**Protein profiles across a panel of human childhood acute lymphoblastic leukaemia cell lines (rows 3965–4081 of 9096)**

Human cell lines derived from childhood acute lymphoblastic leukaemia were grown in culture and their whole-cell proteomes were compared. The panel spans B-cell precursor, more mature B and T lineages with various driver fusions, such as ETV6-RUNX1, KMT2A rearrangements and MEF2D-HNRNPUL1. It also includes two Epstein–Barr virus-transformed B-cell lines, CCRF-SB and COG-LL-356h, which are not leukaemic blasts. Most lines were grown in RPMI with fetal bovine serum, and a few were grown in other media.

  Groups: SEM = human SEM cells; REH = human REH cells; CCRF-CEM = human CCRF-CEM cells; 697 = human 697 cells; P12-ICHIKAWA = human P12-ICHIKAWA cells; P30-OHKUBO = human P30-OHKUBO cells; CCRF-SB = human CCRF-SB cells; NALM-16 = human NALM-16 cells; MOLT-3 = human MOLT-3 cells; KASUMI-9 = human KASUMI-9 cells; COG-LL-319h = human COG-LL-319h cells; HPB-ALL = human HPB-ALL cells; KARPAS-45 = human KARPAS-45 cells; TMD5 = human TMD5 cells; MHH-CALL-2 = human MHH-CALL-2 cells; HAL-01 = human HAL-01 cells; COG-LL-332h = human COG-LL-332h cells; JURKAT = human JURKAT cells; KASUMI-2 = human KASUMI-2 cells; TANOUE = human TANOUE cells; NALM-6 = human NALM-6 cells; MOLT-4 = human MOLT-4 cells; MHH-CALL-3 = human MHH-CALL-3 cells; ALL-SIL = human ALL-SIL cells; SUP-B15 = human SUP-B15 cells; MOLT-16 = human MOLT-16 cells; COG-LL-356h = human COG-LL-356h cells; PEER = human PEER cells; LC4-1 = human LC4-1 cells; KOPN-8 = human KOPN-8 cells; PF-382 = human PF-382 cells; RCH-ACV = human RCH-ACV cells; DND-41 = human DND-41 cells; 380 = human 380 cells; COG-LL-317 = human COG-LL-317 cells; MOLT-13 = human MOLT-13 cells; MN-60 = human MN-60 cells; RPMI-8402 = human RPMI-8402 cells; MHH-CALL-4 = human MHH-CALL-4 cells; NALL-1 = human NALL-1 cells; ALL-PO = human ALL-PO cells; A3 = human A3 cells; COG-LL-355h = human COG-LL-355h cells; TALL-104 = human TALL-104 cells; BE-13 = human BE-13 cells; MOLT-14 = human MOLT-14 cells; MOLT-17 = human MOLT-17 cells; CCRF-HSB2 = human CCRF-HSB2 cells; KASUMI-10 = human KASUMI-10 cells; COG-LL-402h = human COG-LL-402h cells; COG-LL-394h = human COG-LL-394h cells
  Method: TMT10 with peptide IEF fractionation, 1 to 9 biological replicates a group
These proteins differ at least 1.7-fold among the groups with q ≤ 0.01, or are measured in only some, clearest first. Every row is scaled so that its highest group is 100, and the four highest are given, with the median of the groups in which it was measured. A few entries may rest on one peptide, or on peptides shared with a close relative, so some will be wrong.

  HAUS augmin-like complex subunit 6 (HAUS6) [Q7Z4H7]: PEER (100), BE-13 (91), HPB-ALL (84), MOLT-17 (83), median of 51 (66)
  V-type proton ATPase subunit B, brain isoform (ATP6V1B2) [P21281]: TALL-104 (100), COG-LL-394h (92), KASUMI-10 (86), TMD5 (86), median of 51 (64)
  dynactin subunit 2 (DCTN2) [ENSP00000449710.1]: A3 (100), DND-41 (60), BE-13 (59), CCRF-SB (58), median of 48 (33)
  UV radiation resistance-associated gene protein (UVRAG) [Q9P2Y5]: KASUMI-10 (100), COG-LL-356h (99), MN-60 (98), CCRF-SB (98), median of 51 (63)
  Complement factor H (CFH) [P08603]: TALL-104 (100), PEER (77), BE-13 (71), DND-41 (68), median of 40 (13)
  Peptidyl-prolyl cis-trans isomerase FKBP1B (FKBP1B) [P68106]: TALL-104 (100), CCRF-HSB2 (44), COG-LL-332h (38), KASUMI-9 (33), median of 42 (16)
  Heterogeneous nuclear ribonucleoprotein U (HNRNPU) [Q00839]: COG-LL-402h (100), COG-LL-319h (76), HPB-ALL (75), KASUMI-9 (74), median of 51 (56)
  C-C chemokine receptor type 2 (CCR2) [P41597]: TALL-104 (100), COG-LL-332h (74), MN-60 (14), A3 (14), median of 18 (11)
  Low affinity immunoglobulin gamma Fc region receptor II-a (FCGR2A) [P12318]: TMD5 (100), KASUMI-10 (77), ALL-PO (74), COG-LL-355h (69), median of 42 (23)
  Transmembrane protein 263 (TMEM263) [Q8WUH6]: COG-LL-355h (100), COG-LL-402h (89), 380 (81), MHH-CALL-4 (70), median of 51 (44)
  zinc finger DBF-type containing 2 (ZDBF2) [ENSP00000478626.1]: MOLT-14 (100), KOPN-8 (80), RPMI-8402 (61), PF-382 (61), median of 51 (29)
  Uncharacterized protein C8orf88 (C8orf88) [P0DMB2]: BE-13 (100), HPB-ALL (82), RPMI-8402 (72), SEM (69), median of 44 (24)
  transmembrane protein 159 (TMEM159) [ENSP00000461828.1]: KASUMI-10 (100), CCRF-HSB2 (62), BE-13 (54), REH (49), median of 51 (32)
  T cell receptor delta variable 1 (TRDV1) [A0A1B0GX56]: BE-13 (100), MOLT-14 (63), PEER (31), DND-41 (14), median of 20 (6)
  Nesprin-3 (SYNE3) [Q6ZMZ3]: COG-LL-402h (100), MHH-CALL-3 (91), COG-LL-319h (88), TALL-104 (83), median of 51 (45)
  Macoilin (MACO1) [Q8N5G2]: COG-LL-332h (100), CCRF-HSB2 (100), NALM-16 (98), ALL-PO (94), median of 51 (70)
  Segment polarity protein dishevelled homolog DVL-2 (DVL2) [O14641]: 380 (100), KARPAS-45 (88), 697 (87), RCH-ACV (74), median of 51 (52)
  COX assembly mitochondrial protein homolog (CMC1) [Q7Z7K0]: KASUMI-10 (100), COG-LL-402h (88), COG-LL-394h (87), TALL-104 (82), median of 51 (54)
  Constitutive coactivator of PPAR-gamma-like protein 1 (FAM120A) [Q9NZB2]: TALL-104 (100), CCRF-HSB2 (96), MHH-CALL-3 (93), LC4-1 (83), median of 51 (70)
  Calpain-1 catalytic subunit (CAPN1) [P07384]: TALL-104 (100), MHH-CALL-3 (73), COG-LL-355h (71), COG-LL-394h (68), median of 51 (52)
  Prenylcysteine oxidase 1-like (PCYOX1L) [Q8NBM8]: KASUMI-10 (100), COG-LL-394h (88), NALM-16 (84), TALL-104 (82), median of 51 (54)
  Myosin-14 (MYH14) [Q7Z406]: BE-13 (100), TALL-104 (94), KOPN-8 (77), MOLT-14 (71), median of 51 (49)
  Inositol polyphosphate 5-phosphatase K (INPP5K) [Q9BT40]: COG-LL-394h (100), MOLT-13 (99), DND-41 (92), TALL-104 (89), median of 51 (56)
  Alpha-mannosidase 2x (MAN2A2) [P49641]: PEER (100), MHH-CALL-4 (99), TMD5 (98), COG-LL-355h (95), median of 51 (61)
  Mitogen-activated protein kinase 1 (MAPK1) [P28482]: TALL-104 (100), CCRF-HSB2 (70), SEM (58), COG-LL-332h (58), median of 51 (51)
  Geranylgeranyl transferase type-1 subunit beta (PGGT1B) [P53609]: MN-60 (100), TANOUE (90), 380 (87), COG-LL-394h (85), median of 51 (61)
  NACHT, LRR and PYD domains-containing protein 2 (NLRP2) [Q9NX02]: CCRF-SB (100), TANOUE (100), REH (62), CCRF-HSB2 (58), median of 51 (11)
  Transmembrane 6 superfamily member 1 (TM6SF1) [Q9BZW5]: TALL-104 (100), JURKAT (99), P30-OHKUBO (93), PEER (86), median of 49 (33)
  Serine/threonine-protein phosphatase 4 regulatory subunit 1 (PPP4R1) [Q8TF05]: NALM-16 (100), MHH-CALL-2 (93), COG-LL-402h (86), MOLT-13 (82), median of 51 (67)
  ETS domain-containing protein Elk-4 (ELK4) [P28324]: MHH-CALL-3 (100), COG-LL-319h (95), MOLT-3 (91), COG-LL-317 (87), median of 51 (68)
  Zinc finger protein 184 (ZNF184) [Q99676]: REH (100), 380 (83), COG-LL-394h (82), P30-OHKUBO (79), median of 51 (62)
  Dynein regulatory complex protein 8 (EFCAB2) [Q5VUJ9]: ALL-PO (100), SUP-B15 (84), REH (71), MHH-CALL-4 (70), median of 51 (40)
  Mucosa-associated lymphoid tissue lymphoma translocation protein 1 (MALT1) [Q9UDY8]: MHH-CALL-2 (100), TMD5 (79), MN-60 (74), SEM (73), median of 51 (37)
  ADP ribosylation factor like GTPase 9 (ARL9) [ENSP00000492671.2]: COG-LL-402h (100), KASUMI-9 (71), NALM-16 (69), RCH-ACV (59), median of 42 (10)
  Cytochrome c oxidase assembly factor 1 homolog (COA1) [Q9GZY4]: KARPAS-45 (100), HPB-ALL (85), P12-ICHIKAWA (85), DND-41 (84), median of 51 (60)
  Autophagy-related protein 16-1 (ATG16L1) [Q676U5]: TALL-104 (100), CCRF-HSB2 (57), COG-LL-394h (56), CCRF-SB (56), median of 51 (46)
  Rho GTPase-activating protein 1 (ARHGAP1) [Q07960]: TALL-104 (100), COG-LL-355h (86), COG-LL-394h (77), KASUMI-10 (76), median of 51 (52)
  Zinc finger and SCAN domain-containing protein 26 (ZSCAN26) [Q16670]: COG-LL-394h (100), COG-LL-355h (89), TMD5 (86), ALL-PO (83), median of 51 (64)
  Arginine-glutamic acid dipeptide repeats protein (RERE) [Q9P2R6]: RCH-ACV (100), NALM-6 (96), SUP-B15 (96), MHH-CALL-3 (96), median of 51 (68)
  Protein FAM161A (FAM161A) [Q3B820]: REH (100), JURKAT (100), CCRF-HSB2 (89), NALM-6 (83), median of 51 (58)
  Rootletin (CROCC) [Q5TZA2]: MOLT-17 (100), COG-LL-394h (93), KASUMI-10 (91), COG-LL-317 (90), median of 51 (60)
  Urotensin-2 (UTS2) [O95399]: TANOUE (100), CCRF-SB (80), TALL-104 (79), MOLT-16 (74), median of 51 (51)
  Roquin-2 (RC3H2) [Q9HBD1]: PF-382 (100), JURKAT (98), A3 (96), MOLT-16 (95), median of 51 (65)
  Sorting nexin-24 (SNX24) [Q9Y343]: TANOUE (100), NALM-16 (82), A3 (74), CCRF-CEM (72), median of 50 (35)
  BEN domain-containing protein 4 (BEND4) [Q6ZU67]: SEM (100), RCH-ACV (96), COG-LL-402h (89), NALM-6 (85), median of 46 (36)
  Growth factor receptor-bound protein 2 (GRB2) [P62993]: ALL-SIL (100), COG-LL-394h (93), KASUMI-10 (79), NALL-1 (75), median of 51 (61)
  Formylglycine-generating enzyme (SUMF1) [Q8NBK3]: TALL-104 (100), KASUMI-10 (82), CCRF-HSB2 (68), RPMI-8402 (68), median of 51 (35)
  C2 domain-containing protein 2 (C2CD2) [Q9Y426]: TANOUE (100), MHH-CALL-2 (58), CCRF-SB (54), COG-LL-356h (54), median of 49 (14)
  Ubiquitin carboxyl-terminal hydrolase 30 (USP30) [Q70CQ3]: BE-13 (100), ALL-PO (83), JURKAT (70), KARPAS-45 (70), median of 51 (46)
  Large ribosomal subunit protein bL34m (MRPL34) [Q9BQ48]: MN-60 (100), MOLT-14 (86), TANOUE (79), NALM-16 (77), median of 51 (56)
  Endoribonuclease YbeY (YBEY) [P58557]: MHH-CALL-2 (100), HPB-ALL (94), KARPAS-45 (93), PF-382 (81), median of 51 (55)
  Interferon regulatory factor 2-binding protein 1 (IRF2BP1) [Q8IU81]: A3 (100), KARPAS-45 (100), HPB-ALL (93), DND-41 (92), median of 51 (80)
  Glutamine--tRNA ligase (QARS1) [P47897]: MOLT-16 (100), A3 (93), KARPAS-45 (87), PEER (86), median of 51 (62)
  Arrestin domain-containing protein 2 (ARRDC2) [Q8TBH0]: COG-LL-355h (100), REH (72), 380 (63), NALL-1 (61), median of 48 (29)
  Soluble calcium-activated nucleotidase 1 (CANT1) [Q8WVQ1]: MOLT-13 (100), MOLT-4 (63), RPMI-8402 (59), CCRF-CEM (55), median of 51 (42)
  Homeobox protein TGIF2 (TGIF2) [Q9GZN2]: MOLT-14 (100), RPMI-8402 (87), P12-ICHIKAWA (72), BE-13 (62), median of 51 (42)
  ATP-dependent RNA helicase DHX33 (DHX33) [Q9H6R0]: ALL-PO (100), TANOUE (63), 697 (62), NALM-6 (62), median of 51 (48)
  Filamin-binding LIM protein 1 (FBLIM1) [Q8WUP2]: RPMI-8402 (100), MOLT-13 (80), PF-382 (57), COG-LL-332h (40), median of 35 (12)
  Reticulon-2 (RTN2) [O75298]: KOPN-8 (100), COG-LL-402h (90), TANOUE (77), LC4-1 (72), median of 50 (31)
  Serine/threonine-protein kinase LATS2 (LATS2) [Q9NRM7]: NALL-1 (100), MOLT-16 (48), TALL-104 (48), MOLT-17 (40), median of 50 (23)
  Ceramide kinase (CERK) [Q8TCT0]: COG-LL-317 (100), COG-LL-402h (70), COG-LL-319h (55), COG-LL-355h (54), median of 51 (33)
  Stomatin-like protein 2, mitochondrial (STOML2) [Q9UJZ1]: MN-60 (100), A3 (99), PEER (98), BE-13 (97), median of 51 (70)
  Leucine--tRNA ligase, cytoplasmic (LARS1) [Q9P2J5]: MN-60 (100), ALL-PO (92), SUP-B15 (89), 697 (84), median of 51 (64)
  Thymidine phosphorylase (TYMP) [P19971]: CCRF-SB (100), TALL-104 (79), COG-LL-356h (59), BE-13 (27), median of 48 (5)
  Shugoshin 1 (SGO1) [Q5FBB7]: RPMI-8402 (100), CCRF-CEM (97), DND-41 (95), SUP-B15 (93), median of 51 (68)
  B-cell lymphoma/leukemia 10 (BCL10) [O95999]: COG-LL-356h (100), CCRF-SB (88), RPMI-8402 (69), MHH-CALL-2 (68), median of 51 (54)
  Syntaxin-binding protein 3 (STXBP3) [O00186]: TALL-104 (100), KASUMI-10 (71), COG-LL-355h (68), MN-60 (66), median of 51 (47)
  Lck interacting transmembrane adaptor 1 (LIME1) [ENSP00000482812.1]: A3 (100), CCRF-CEM (83), ALL-SIL (71), COG-LL-317 (61), median of 36 (32)
  AP-3 complex subunit mu-1 (AP3M1) [Q9Y2T2]: TALL-104 (100), COG-LL-394h (88), BE-13 (84), MOLT-13 (80), median of 51 (68)
  cAMP-dependent protein kinase inhibitor beta (PKIB) [Q9C010]: CCRF-CEM (100), MOLT-13 (71), MOLT-14 (66), P12-ICHIKAWA (14), median of 30 (6)
  Phosphopentomutase (PGM2) [Q96G03]: TMD5 (100), TALL-104 (96), KASUMI-9 (90), SUP-B15 (81), median of 51 (54)
  Phosphatidylinositol 4,5-bisphosphate 3-kinase catalytic subunit alpha isoform (PIK3CA) [P42336]: BE-13 (100), PEER (100), MOLT-13 (96), TMD5 (96), median of 51 (76)
  Zinc finger protein 574 (ZNF574) [Q6ZN55]: NALL-1 (100), MHH-CALL-3 (99), MHH-CALL-4 (98), ALL-PO (97), median of 51 (75)
  Uncharacterized protein ZSWIM9 (ZSWIM9) [Q86XI8]: MHH-CALL-3 (100), COG-LL-394h (84), NALL-1 (82), COG-LL-402h (76), median of 51 (58)
  TNF receptor-associated factor 6 (TRAF6) [Q9Y4K3]: DND-41 (100), COG-LL-402h (91), COG-LL-394h (81), RCH-ACV (78), median of 51 (62)
  centriolin (CNTRL) [ENSP00000238341.5]: MHH-CALL-3 (100), COG-LL-355h (95), KOPN-8 (87), HPB-ALL (84), median of 51 (63)
  Adaptin ear-binding coat-associated protein 2 (NECAP2) [Q9NVZ3]: TALL-104 (100), MHH-CALL-4 (96), COG-LL-394h (90), KASUMI-10 (83), median of 51 (53)
  High mobility group protein B2 (HMGB2) [P26583]: COG-LL-319h (100), HPB-ALL (95), 380 (95), MHH-CALL-3 (90), median of 51 (64)
  FYVE, RhoGEF and PH domain-containing protein 6 (FGD6) [Q6ZV73]: KARPAS-45 (100), SUP-B15 (100), NALL-1 (95), NALM-6 (93), median of 51 (44)
  Lupus La protein (SSB) [P05455]: MN-60 (100), NALL-1 (88), ALL-PO (86), TANOUE (84), median of 51 (66)
  Intraflagellar transport protein 70B (IFT70B) [Q8N4P2]: MOLT-14 (100), MHH-CALL-2 (75), PF-382 (63), MOLT-4 (63), median of 51 (40)
  Arginase-2, mitochondrial (ARG2) [P78540]: TANOUE (100), A3 (77), CCRF-HSB2 (49), MOLT-17 (31), median of 51 (13)
  RNA ligase 1 (RLIG1) [Q8N999]: HPB-ALL (100), TANOUE (76), MOLT-4 (70), JURKAT (70), median of 51 (51)
  Coiled-coil domain-containing protein 6 (CCDC6) [Q16204]: COG-LL-356h (100), CCRF-SB (94), KASUMI-9 (94), PEER (93), median of 51 (61)
  SPRY domain-containing protein 7 (SPRYD7) [Q5W111]: TALL-104 (100), TMD5 (93), ALL-PO (90), COG-LL-355h (88), median of 51 (65)
  N-acetylgalactosamine-6-sulfatase (GALNS) [P34059]: KASUMI-10 (100), PEER (100), COG-LL-355h (94), COG-LL-394h (94), median of 51 (55)
  Protein PET117 homolog, mitochondrial (PET117) [Q6UWS5]: P12-ICHIKAWA (100), MOLT-4 (90), KARPAS-45 (80), DND-41 (76), median of 51 (54)
  Collagen alpha-2(IV) chain (COL4A2) [P08572]: 697 (100), LC4-1 (30), KASUMI-9 (26), P30-OHKUBO (23), median of 47 (12)
  Transitional endoplasmic reticulum ATPase (VCP) [P55072]: BE-13 (100), CCRF-SB (99), TANOUE (90), COG-LL-356h (90), median of 51 (78)
  Zinc finger MYM-type protein 4 (ZMYM4) [Q5VZL5]: REH (100), 697 (84), MOLT-14 (83), RCH-ACV (82), median of 51 (65)
  Interleukin-18 receptor 1 (IL18R1) [Q13478]: COG-LL-356h (100), TALL-104 (85), CCRF-SB (70), PEER (26), median of 45 (11)
  Protein kintoun (DNAAF2) [Q9NVR5]: MN-60 (100), TANOUE (92), NALM-16 (88), PEER (79), median of 51 (58)
  Nucleolin (NCL) [P19338]: TANOUE (100), MN-60 (99), NALL-1 (89), MOLT-4 (88), median of 51 (78)
  Protein transport protein Sec24A (SEC24A) [O95486]: COG-LL-356h (100), CCRF-SB (96), TANOUE (85), MOLT-17 (81), median of 51 (59)
  ADP-ribosylation factor-like protein 2-binding protein (ARL2BP) [Q9Y2Y0]: LC4-1 (100), MOLT-14 (97), JURKAT (87), MHH-CALL-2 (83), median of 51 (63)
  solute carrier family 35 member A4 (SLC35A4) [ENSP00000485218.1]: KASUMI-10 (100), MHH-CALL-4 (98), JURKAT (95), ALL-SIL (95), median of 51 (70)
  Kinesin-like protein KIF15 (KIF15) [Q9NS87]: PF-382 (100), COG-LL-317 (91), MOLT-3 (89), MOLT-4 (88), median of 51 (58)
  Inositol 1,4,5-trisphosphate receptor-interacting protein-like 1 (ITPRIPL1) [Q6GPH6]: TALL-104 (100), NALL-1 (92), KARPAS-45 (88), ALL-PO (88), median of 51 (66)
  CD99 antigen (CD99) [P14209]: DND-41 (100), COG-LL-332h (92), RPMI-8402 (74), MOLT-13 (74), median of 51 (34)
  Staphylococcal nuclease domain-containing protein 1 (SND1) [Q7KZF4]: MN-60 (100), TANOUE (96), MOLT-4 (90), CCRF-SB (84), median of 51 (66)
  N-acylneuraminate cytidylyltransferase (CMAS) [Q8NFW8]: TALL-104 (100), COG-LL-394h (80), COG-LL-355h (76), ALL-PO (73), median of 51 (54)
  Large ribosomal subunit protein uL16m (MRPL16) [Q9NX20]: MN-60 (100), MHH-CALL-4 (84), KASUMI-10 (81), ALL-PO (78), median of 51 (62)
  Plexin domain-containing protein 2 (PLXDC2) [Q6UX71]: SEM (100), TALL-104 (86), CCRF-HSB2 (79), TMD5 (71), median of 50 (25)
  Uncharacterized protein KIAA0930 (KIAA0930) [Q6ICG6]: KASUMI-10 (100), COG-LL-402h (85), SEM (76), KASUMI-9 (75), median of 51 (52)
  Transmembrane and coiled-coil domain protein 3 (TMCC3) [Q9ULS5]: NALM-6 (100), CCRF-SB (83), 697 (76), COG-LL-356h (74), median of 48 (17)
  Ataxin-1 (ATXN1) [P54253]: TALL-104 (100), CCRF-SB (99), COG-LL-356h (80), BE-13 (52), median of 47 (24)
  Tyrosine-protein phosphatase non-receptor type 4 (PTPN4) [P29074]: TALL-104 (100), ALL-SIL (45), DND-41 (43), COG-LL-332h (36), median of 51 (22)
  Peroxiredoxin-6 (PRDX6) [P30041]: MN-60 (100), TMD5 (86), COG-LL-402h (86), COG-LL-394h (83), median of 51 (64)
  Coiled-coil domain-containing protein 134 (CCDC134) [Q9H6E4]: ALL-PO (100), NALL-1 (67), JURKAT (61), KARPAS-45 (60), median of 51 (47)
  Prosaposin (PSAP) [P07602]: PF-382 (100), RPMI-8402 (97), MOLT-3 (97), MOLT-4 (91), median of 51 (51)
  Protein Aster-A (GRAMD1A) [Q96CP6]: MOLT-16 (100), ALL-PO (88), 697 (72), SUP-B15 (72), median of 51 (48)
  Transcription factor E2F2 (E2F2) [Q14209]: 380 (100), MHH-CALL-3 (96), COG-LL-317 (72), KARPAS-45 (71), median of 51 (44)
  Sesquipedalian-1 (PHETA1) [Q8N4B1]: KASUMI-10 (100), ALL-PO (95), 697 (81), NALM-16 (77), median of 51 (45)
  DNA-binding protein SATB2 (SATB2) [Q9UPW6]: NALM-6 (100), A3 (56), NALM-16 (54), JURKAT (44), median of 31 (13)
  Zinc finger and BTB domain-containing protein 24 (ZBTB24) [O43167]: KOPN-8 (100), ALL-SIL (93), P30-OHKUBO (90), MOLT-3 (90), median of 51 (71)
  Mitochondrial fission regulator 2 (MTFR2) [Q6P444]: MOLT-16 (100), TANOUE (96), LC4-1 (91), PEER (87), median of 51 (67)
  protein phosphatase 3 regulatory subunit B, alpha (PPP3R1) [ENSP00000387148.1]: COG-LL-355h (100), KASUMI-2 (98), KOPN-8 (96), TALL-104 (95), median of 51 (68)